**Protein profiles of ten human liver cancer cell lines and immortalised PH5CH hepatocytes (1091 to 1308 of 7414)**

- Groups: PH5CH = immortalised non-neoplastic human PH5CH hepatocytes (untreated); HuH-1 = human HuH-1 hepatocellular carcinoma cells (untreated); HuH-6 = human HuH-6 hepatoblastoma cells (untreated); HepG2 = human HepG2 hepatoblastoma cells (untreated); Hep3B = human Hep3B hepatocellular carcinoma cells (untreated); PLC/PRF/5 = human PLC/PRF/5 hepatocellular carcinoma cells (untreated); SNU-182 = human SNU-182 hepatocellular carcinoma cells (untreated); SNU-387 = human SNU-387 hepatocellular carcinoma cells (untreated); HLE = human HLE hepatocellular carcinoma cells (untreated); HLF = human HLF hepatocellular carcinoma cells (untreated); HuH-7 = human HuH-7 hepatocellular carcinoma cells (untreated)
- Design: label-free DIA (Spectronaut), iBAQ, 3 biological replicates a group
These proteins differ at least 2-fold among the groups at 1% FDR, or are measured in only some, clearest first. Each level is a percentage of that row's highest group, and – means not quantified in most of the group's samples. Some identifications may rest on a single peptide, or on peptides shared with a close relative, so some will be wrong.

gene name	protein name	PH5CH	HuH-1	HuH-6	HepG2	Hep3B	PLC/PRF/5	SNU-182	SNU-387	HLE	HLF	HuH-7
LPGAT1	Acyl-CoA:lysophosphatidylglycerol acyltransferase 1	5	21	6	7	20	100	11	6	6	7	11
ABHD3	Phospholipase ABHD3	4	65	7	16	32	100	5	2	9	9	61
CDH17	Cadherin-17	–	26	100	<1	–	1	–	–	–	<1	2
CA12	Carbonic anhydrase 12	–	100	2	1	41	–	–	42	–	–	47
ZNF512B	Zinc finger protein 512B	39	46	11	67	35	10	100	24	26	22	6
GSTT1	Glutathione S-transferase theta-1	1	–	–	100	11	–	3	5	<1	–	2
D2HGDH	D-2-hydroxyglutarate dehydrogenase, mitochondrial	8	5	52	100	23	4	17	7	9	15	6
PPIB	Peptidyl-prolyl cis-trans isomerase B	21	19	50	59	45	100	46	38	25	27	31
DNMT1	DNA (cytosine-5)-methyltransferase 1	100	33	29	24	55	24	12	26	44	55	36
TTC38	Tetratricopeptide repeat protein 38	12	35	39	100	83	21	7	16	9	10	43
CDK18	Cyclin-dependent kinase 18	6	–	21	7	1	–	100	–	–	–	16
ECHDC1	Ethylmalonyl-CoA decarboxylase	22	100	72	46	73	86	18	93	62	68	62
PLEKHA2	Pleckstrin homology domain-containing family A member 2	75	–	–	6	7	2	37	32	68	100	6
RANBP1	Ran-specific GTPase-activating protein	17	13	18	12	22	11	100	14	17	19	26
USP40	Ubiquitin carboxyl-terminal hydrolase 40	34	2	53	100	98	43	48	66	20	34	37
VNN1	Pantetheinase	–	100	1	1	–	–	–	–	–	–	3
PEG3	Paternally-expressed gene 3 protein	–	–	21	100	<1	–	–	<1	–	–	–
CNP	2',3'-cyclic-nucleotide 3'-phosphodiesterase	24	45	16	100	32	22	20	36	31	32	20
GLCCI1	Glucocorticoid-induced transcript 1 protein	18	26	12	2	100	8	49	–	9	17	28
CBX2	Chromobox protein homolog 2	16	49	31	16	100	14	39	4	32	40	46
ADH1A	Alcohol dehydrogenase 1A	–	100	–	–	2	82	–	–	–	–	5
IPO4	Importin-4	30	64	21	100	57	27	31	18	57	61	64
PGM2L1	Glucose 1,6-bisphosphate synthase	10	6	5	4	6	10	100	47	18	9	32
SMARCA4	SWI/SNF-related matrix-associated actin-dependent regulator of chromatin subfamily A member 4	79	64	84	65	100	–	61	38	18	17	89
GMIP	GEM-interacting protein	66	12	17	11	31	7	100	3	13	8	42
CSTB	Cystatin-B	27	20	34	17	33	100	50	26	40	43	15
ZFPM1	Zinc finger protein ZFPM1	2	5	17	27	34	1	–	–	<1	–	100
CLIC1	Chloride intracellular channel protein 1	41	16	20	36	67	43	29	100	50	50	37
SLC1A3	Excitatory amino acid transporter 1	3	–	7	2	3	–	100	5	–	–	2
DOCK4	Dedicator of cytokinesis protein 4	9	66	3	100	41	85	17	14	87	31	97
IFRD1	Interferon-related developmental regulator 1	67	83	73	43	100	24	6	27	15	10	34
OPLAH	5-oxoprolinase	22	80	59	100	22	23	<1	32	3	2	58
CDC42EP4	Cdc42 effector protein 4	30	28	12	16	92	14	49	100	20	20	41
PRXL2A	Peroxiredoxin-like 2A	19	63	100	85	52	41	38	18	11	2	76
TPX2	Targeting protein for Xklp2	84	47	100	24	92	27	18	45	90	97	77
ANXA13	Annexin A13	25	100	17	6	21	21	26	48	21	16	14
SEL1L3	Protein sel-1 homolog 3	10	30	15	5	100	–	14	5	5	3	46
C1orf122	Uncharacterized protein C1orf122	28	33	44	25	16	37	100	7	13	16	14
BSDC1	BSD domain-containing protein 1	30	38	30	21	28	4	40	100	48	30	58
STBD1	Starch-binding domain-containing protein 1	15	68	26	23	66	35	10	34	10	6	100
QKI	KH domain-containing RNA-binding protein QKI	45	20	16	37	81	24	94	100	44	46	49
GLI3	Transcriptional activator GLI3	62	2	–	5	–	–	85	–	91	100	–
HGD	Homogentisate 1,2-dioxygenase	–	93	14	62	28	89	–	2	–	–	100
BGN	Biglycan	100	–	49	–	49	–	89	–	3	–	14
GMDS	GDP-mannose 4,6 dehydratase	9	23	48	94	68	100	43	6	10	6	38
AFM	Afamin	77	16	26	19	38	4	18	100	15	15	70
THEM6	Protein THEM6	70	100	39	65	36	11	17	19	52	59	–
MAGEB2	Melanoma-associated antigen B2	–	1	3	–	–	2	–	–	3	–	100
LRRC1	Leucine-rich repeat-containing protein 1	30	35	100	64	74	56	63	30	12	13	30
EPN3	Epsin-3	32	32	9	26	36	27	100	84	79	82	37
MCC	Colorectal mutant cancer protein	6	20	17	2	5	2	24	2	–	3	100
TESC	Calcineurin B homologous protein 3	–	–	3	25	100	75	4	–	–	–	30
FRK	Tyrosine-protein kinase FRK	–	74	6	8	69	72	–	–	–	–	100
FUCA1	Tissue alpha-L-fucosidase	7	12	55	66	10	100	28	77	7	14	16
FMNL2	Formin-like protein 2	13	8	11	82	17	7	15	100	45	35	17
SLC38A10	Solute carrier family 38 member 10	16	5	32	52	38	64	87	100	15	10	47
HSP90B1	Endoplasmin	36	21	50	100	44	91	59	64	48	49	69
ALAS1	5-aminolevulinate synthase, non-specific, mitochondrial	48	77	81	89	75	95	5	18	86	67	100
P4HA1	Prolyl 4-hydroxylase subunit alpha-1	29	20	52	48	15	39	100	63	35	45	70
KIF16B	Kinesin-like protein KIF16B	43	87	100	91	12	33	39	5	63	69	98
APOBEC3F	DNA dC->dU-editing enzyme APOBEC-3F	23	9	31	15	1	23	12	4	23	100	8
SIPA1L3	Signal-induced proliferation-associated 1-like protein 3	64	32	18	15	77	78	19	4	94	93	100
SEC11C	Signal peptidase complex catalytic subunit SEC11C	2	22	20	100	25	79	3	11	52	62	20
CCDC80	Coiled-coil domain-containing protein 80	40	–	–	–	3	–	100	96	9	7	–
CYP2J2	Cytochrome P450 2J2	–	100	–	<1	13	–	–	–	–	–	2
SHTN1	Shootin-1	17	100	59	35	21	56	23	44	15	10	43
UAP1L1	UDP-N-acetylhexosamine pyrophosphorylase-like protein 1	16	77	66	47	100	61	11	36	20	18	72
SPTLC3	Serine palmitoyltransferase 3	2	100	29	74	2	2	–	4	2	2	68
ABCC3	ATP-binding cassette sub-family C member 3	7	50	5	43	8	7	9	100	5	7	4
CDCA5	Sororin	100	39	78	21	60	32	11	18	55	50	23
SERPINF1	Pigment epithelium-derived factor	54	21	53	100	70	9	23	73	10	15	74
POMGNT1	Protein O-linked-mannose beta-1,2-N-acetylglucosaminyltransferase 1	35	68	67	87	2	70	86	100	56	91	52
DAPK1	Death-associated protein kinase 1	19	22	1	10	68	63	10	–	100	20	24
CRYL1	Lambda-crystallin homolog	–	43	–	100	15	2	14	17	2	15	5
RBMS2	RNA-binding motif, single-stranded-interacting protein 2	100	13	21	7	23	53	44	21	73	74	66
RAB6A	Ras-related protein Rab-6A	13	22	22	26	15	25	25	100	19	16	19
KIF21A	Kinesin-like protein KIF21A	11	59	25	27	70	56	9	9	39	22	100
GPCPD1	Glycerophosphocholine phosphodiesterase GPCPD1	15	6	58	46	27	6	16	24	65	62	100
PLPBP	Pyridoxal phosphate homeostasis protein	26	41	35	74	66	57	13	50	26	23	100
CORO2A	Coronin-2A	25	14	100	81	31	17	36	43	4	4	82
PJA2	E3 ubiquitin-protein ligase Praja-2	13	23	4	8	10	26	100	66	31	21	49
EZR	Ezrin	22	15	20	9	14	15	100	35	10	16	14
NDRG2	Protein NDRG2	27	81	75	54	100	61	47	28	9	–	79
SEMA4B	Semaphorin-4B	12	5	24	3	6	100	–	23	14	9	11
STXBP5	Syntaxin-binding protein 5	9	19	12	10	12	58	100	81	11	13	40
PLCD3	1-phosphatidylinositol 4,5-bisphosphate phosphodiesterase delta-3	22	56	37	46	21	100	13	50	8	15	3
ARSA	Arylsulfatase A	13	20	33	52	18	32	5	100	18	23	43
DAAM1	Disheveled-associated activator of morphogenesis 1	11	13	26	49	31	2	100	19	3	3	75
DNAAF5	Dynein axonemal assembly factor 5	74	34	57	48	100	27	37	41	55	63	13
DMD	Dystrophin	2	38	85	57	16	–	100	59	10	3	83
PUS10	tRNA pseudouridine synthase Pus10	13	40	51	100	40	43	5	–	4	10	58
SEMA3B	Semaphorin-3B	4	–	22	100	2	1	14	–	–	–	4
ASL	Argininosuccinate lyase	5	27	33	100	49	23	3	23	3	8	9
PLOD1	Procollagen-lysine,2-oxoglutarate 5-dioxygenase 1	33	10	71	49	23	43	57	100	29	48	33
TMEM11	Transmembrane protein 11, mitochondrial	19	29	16	24	18	17	100	22	26	25	19
PDPR	Pyruvate dehydrogenase phosphatase regulatory subunit, mitochondrial	48	22	16	77	21	29	100	52	36	43	39
GNPNAT1	Glucosamine 6-phosphate N-acetyltransferase	23	100	18	44	20	73	18	17	20	19	27
ACOX3	Peroxisomal acyl-coenzyme A oxidase 3	37	3	24	82	100	70	66	22	46	41	42
TRPV2	Transient receptor potential cation channel subfamily V member 2	–	–	25	4	–	–	–	100	24	60	<1
GHDC	GH3 domain-containing protein	30	54	54	62	75	100	15	61	12	4	48
TNS2	Tensin-2	23	<1	–	15	11	–	54	71	25	100	2
PRPSAP2	Phosphoribosyl pyrophosphate synthase-associated protein 2	13	29	17	13	16	18	100	9	23	28	13
NRP2	Neuropilin-2	4	–	45	–	1	–	100	2	–	–	10
MAPRE3	Microtubule-associated protein RP/EB family member 3	29	49	44	12	11	23	97	100	96	84	17
MPST	3-mercaptopyruvate sulfurtransferase	18	61	42	80	100	65	29	23	15	21	63
EMILIN1	EMILIN-1	6	12	26	100	27	14	12	8	–	4	30
TBC1D8	TBC1 domain family member 8	31	–	4	59	22	83	–	100	4	3	36
CENPQ	Centromere protein Q	95	48	92	49	42	5	24	51	100	83	54
HAUS4	HAUS augmin-like complex subunit 4	74	15	22	20	31	5	17	100	17	12	50
TMEM205	Transmembrane protein 205	23	19	29	33	17	100	52	49	19	22	13
TPM2	Tropomyosin beta chain	30	2	3	2	7	5	100	6	15	9	7
LAMB2	Laminin subunit beta-2	10	7	36	80	33	100	44	36	28	29	46
FASN	Fatty acid synthase	27	45	32	50	61	55	28	13	27	39	100
TBC1D5	TBC1 domain family member 5	9	19	17	21	19	11	31	100	29	19	25
PROSER2	Proline and serine-rich protein 2	79	69	100	26	52	86	95	4	9	47	55
RPS6KB2	Ribosomal protein S6 kinase beta-2	9	26	14	26	54	16	26	100	15	13	37
KYAT3	Kynurenine--oxoglutarate transaminase 3	18	35	41	39	51	48	49	100	10	16	18
FNBP1L	Formin-binding protein 1-like	22	72	83	44	63	92	100	6	30	16	61
SLC16A3	Monocarboxylate transporter 4	43	–	2	100	13	7	42	83	4	13	28
PALS2	Protein PALS2	43	96	69	25	100	14	39	50	31	26	52
MT-CO2	Cytochrome c oxidase subunit 2	49	43	63	100	16	81	63	56	34	31	52
GAS2	Growth arrest-specific protein 2	–	100	–	90	52	–	9	–	–	–	78
CAD	Multifunctional protein CAD	62	67	85	24	68	88	88	47	99	100	25
RNF115	E3 ubiquitin-protein ligase RNF115	23	100	15	4	41	22	22	18	41	29	22
PON2	Serum paraoxonase/arylesterase 2	8	19	22	28	23	100	23	14	15	9	34
SEPTIN6	Septin-6	41	12	–	27	47	52	100	16	66	65	13
SNUPN	Snurportin-1	100	47	35	6	92	60	58	58	91	73	46
PPFIBP2	Liprin-beta-2	11	24	100	30	31	14	13	29	10	6	25
VPS37B	Vacuolar protein sorting-associated protein 37B	45	4	27	23	41	18	43	100	38	40	23
DHRS11	Dehydrogenase/reductase SDR family member 11	37	99	97	100	11	39	9	43	4	5	9
SDC1	Syndecan-1	48	58	20	100	28	20	3	3	1	–	75
NTHL1	Endonuclease III-like protein 1	59	100	12	86	5	30	10	61	50	47	12
PDCD4	Programmed cell death protein 4	31	94	13	69	100	27	39	34	20	24	19
B4GALT1	Beta-1,4-galactosyltransferase 1	12	14	86	30	30	50	29	100	3	10	45
KIF4A	Chromosome-associated kinesin KIF4A	72	41	60	14	29	30	19	35	100	92	42
HPGD	15-hydroxyprostaglandin dehydrogenase [NAD(+)]	2	12	100	–	9	–	–	–	–	8	7
SYNM	Synemin	14	37	23	8	33	2	5	21	71	100	39
SACS	Sacsin	68	13	9	11	7	10	74	35	100	60	12
RDH14	Retinol dehydrogenase 14	28	17	15	61	28	67	100	30	33	30	13
FOSL1	Fos-related antigen 1	100	–	43	2	–	–	–	61	90	71	–
BUB1B	Mitotic checkpoint serine/threonine-protein kinase BUB1 beta	84	65	35	14	100	28	14	8	37	29	35
VARS1	Valine--tRNA ligase	37	52	18	50	100	52	31	28	42	46	43
TEP1	Telomerase protein component 1	12	27	5	16	4	15	15	51	70	100	7
TSSK4	Testis-specific serine/threonine-protein kinase 4	83	15	29	21	28	4	15	100	10	16	86
EPS8	Epidermal growth factor receptor kinase substrate 8	15	14	3	28	50	100	4	74	61	33	47
RNF138	E3 ubiquitin-protein ligase RNF138	25	12	61	6	19	4	1	4	100	83	<1
ACYP2	Acylphosphatase-2	15	–	4	46	48	–	100	22	5	3	45
GSE1	Genetic suppressor element 1	23	56	64	63	65	25	23	23	14	7	100
TLN1	Talin-1	25	20	16	19	33	53	32	100	14	20	53
WASF3	Actin-binding protein WASF3	–	–	59	46	4	18	<1	–	44	27	100
NSUN6	tRNA (cytosine(72)-C(5))-methyltransferase NSUN6	25	52	100	59	85	10	36	4	21	30	24
MBD2	Methyl-CpG-binding domain protein 2	62	57	10	41	38	46	43	100	65	49	49
CASK	Peripheral plasma membrane protein CASK	20	100	27	35	17	22	55	50	35	38	62
FAM83H	Protein FAM83H	67	87	94	42	48	79	100	37	3	4	38
LPCAT4	Lysophospholipid acyltransferase LPCAT4	81	90	34	35	23	67	100	73	86	79	11
EFNB1	Ephrin-B1	36	12	18	6	2	4	61	100	7	3	–
DUSP9	Dual specificity protein phosphatase 9	–	41	30	100	41	12	–	–	–	–	86
TMEM41A	Transmembrane protein 41A	11	42	86	55	30	100	20	6	8	13	33
IFT140	Intraflagellar transport protein 140 homolog	34	–	4	22	47	38	33	47	80	100	4
SIPA1L2	Signal-induced proliferation-associated 1-like protein 2	2	–	69	–	–	–	100	–	–	–	7
TJP3	Tight junction protein ZO-3	–	46	8	35	73	100	3	–	–	–	15
CRLF1	Cytokine receptor-like factor 1	–	–	–	100	37	–	2	–	–	–	6
CDK1	Cyclin-dependent kinase 1	97	48	98	17	63	35	61	42	83	73	100
DST	Dystonin	42	30	16	15	18	14	10	100	70	63	24
NEK7	Serine/threonine-protein kinase Nek7	47	13	15	7	14	10	100	41	22	42	15
FBLN1	Fibulin-1	74	19	82	38	56	17	100	91	21	16	90
HSD17B11	Estradiol 17-beta-dehydrogenase 11	23	15	13	46	32	87	21	37	14	19	100
ZYX	Zyxin	82	26	44	23	72	18	89	100	54	62	58
RACGAP1	Rac GTPase-activating protein 1	86	36	70	11	41	40	19	56	100	72	57
FBN1	Fibrillin-1	2	–	–	–	2	–	100	1	<1	<1	–
CNTN1	Contactin-1	<1	–	1	–	<1	100	–	<1	–	–	<1
KCTD21	BTB/POZ domain-containing protein KCTD21	15	57	39	31	18	74	46	100	4	3	48
WIPI2	WD repeat domain phosphoinositide-interacting protein 2	56	29	30	19	100	7	57	58	15	16	27
ABCC2	ATP-binding cassette sub-family C member 2	–	100	3	33	2	42	–	–	2	4	4
DYNLT3	Dynein light chain Tctex-type 3	2	66	–	12	11	52	100	40	27	31	5
DPM1	Dolichol-phosphate mannosyltransferase subunit 1	27	75	60	52	47	100	11	68	25	35	55
HMOX1	Heme oxygenase 1	8	54	54	34	28	100	2	17	97	19	24
LAMA1	Laminin subunit alpha-1	<1	<1	100	3	<1	1	16	2	13	3	2
VAMP8	Vesicle-associated membrane protein 8	72	36	41	29	100	71	35	55	5	11	74
PUDP	Pseudouridine-5'-phosphatase	9	–	49	30	29	95	17	55	68	59	100
SCFD1	Sec1 family domain-containing protein 1	15	32	21	56	16	21	26	32	24	19	100
NEK3	Serine/threonine-protein kinase Nek3	10	15	100	84	7	39	4	3	59	63	62
RIGI	Antiviral innate immune response receptor RIG-I	36	30	9	50	49	100	7	58	45	56	13
SPAG5	Sperm-associated antigen 5	47	29	40	8	47	13	13	16	100	95	58
WLS	Protein wntless homolog	11	34	80	–	2	–	100	11	11	58	1
ROR1	Inactive tyrosine-protein kinase transmembrane receptor ROR1	30	2	33	–	–	1	21	100	5	–	–
HGFAC	Hepatocyte growth factor activator serine protease	26	23	100	29	71	46	52	56	10	9	81
CEP170B	Centrosomal protein of 170 kDa protein B	54	76	75	54	82	68	100	94	6	5	59
NUDT4	Diphosphoinositol polyphosphate phosphohydrolase 2	30	22	100	59	83	37	27	16	19	14	46
AKAP17A	A-kinase anchor protein 17A	37	7	28	29	10	20	100	38	9	30	42
SLC25A24	Mitochondrial adenyl nucleotide antiporter SLC25A24	41	21	43	18	–	23	100	34	33	42	14
HIP1	Huntingtin-interacting protein 1	37	8	25	16	45	27	30	57	55	100	10
STMN1	Stathmin	59	13	17	17	31	19	46	99	100	98	52
TPST1	Protein-tyrosine sulfotransferase 1	43	17	100	31	70	21	56	93	8	6	42
PTPRA	Receptor-type tyrosine-protein phosphatase alpha	45	19	69	84	19	12	46	100	31	25	34
CCDC85C	Coiled-coil domain-containing protein 85C	86	7	51	45	28	16	100	6	10	16	52
DUT	Deoxyuridine 5'-triphosphate nucleotidohydrolase, mitochondrial	89	33	14	12	12	18	11	16	100	55	10
ERAP1	Endoplasmic reticulum aminopeptidase 1	11	21	19	39	20	47	30	100	54	82	45
RSU1	Ras suppressor protein 1	34	19	36	19	20	36	25	100	43	42	26
SLC7A8	Large neutral amino acids transporter small subunit 2	–	–	<1	–	–	–	<1	–	–	–	100
PFKFB3	6-phosphofructo-2-kinase/fructose-2,6-bisphosphatase 3	34	46	25	14	69	85	20	13	100	97	24
UHRF2	E3 ubiquitin-protein ligase UHRF2	75	28	100	95	86	10	63	51	49	47	62
UBE2L3	Ubiquitin-conjugating enzyme E2 L3	13	13	17	12	17	18	100	14	19	18	23
RRAS	Ras-related protein R-Ras	29	22	15	13	19	32	25	100	72	67	17
JUP	Junction plakoglobin	35	9	100	53	87	39	84	63	11	8	25
CISD1	CDGSH iron-sulfur domain-containing protein 1	40	61	73	100	8	82	34	66	62	32	65
ERP29	Endoplasmic reticulum resident protein 29	23	23	55	32	46	100	13	22	37	32	43
PARP1	Poly [ADP-ribose] polymerase 1	74	35	49	52	91	15	45	34	38	29	100
CASP1	Caspase-1	11	–	–	3	–	–	21	100	–	–	–
TRIP10	Cdc42-interacting protein 4	51	23	57	45	76	17	34	66	92	100	67
ATXN1	Ataxin-1	9	30	–	33	4	19	–	100	4	–	15
JADE1	Protein Jade-1	62	7	34	11	27	6	31	10	56	100	13
PLPP3	Phospholipid phosphatase 3	10	12	58	52	6	100	17	82	–	6	27
FAM118B	Protein FAM118B	29	45	97	66	44	91	70	7	100	100	57
USP28	Ubiquitin carboxyl-terminal hydrolase 28	32	55	83	34	8	58	36	45	100	61	18
ISG20	Interferon-stimulated gene 20 kDa protein	13	31	40	27	18	100	–	4	25	50	52
GOLM2	Protein GOLM2	31	34	13	17	12	56	28	100	8	12	24
DOCK10	Dedicator of cytokinesis protein 10	45	<1	<1	<1	–	1	13	25	100	69	10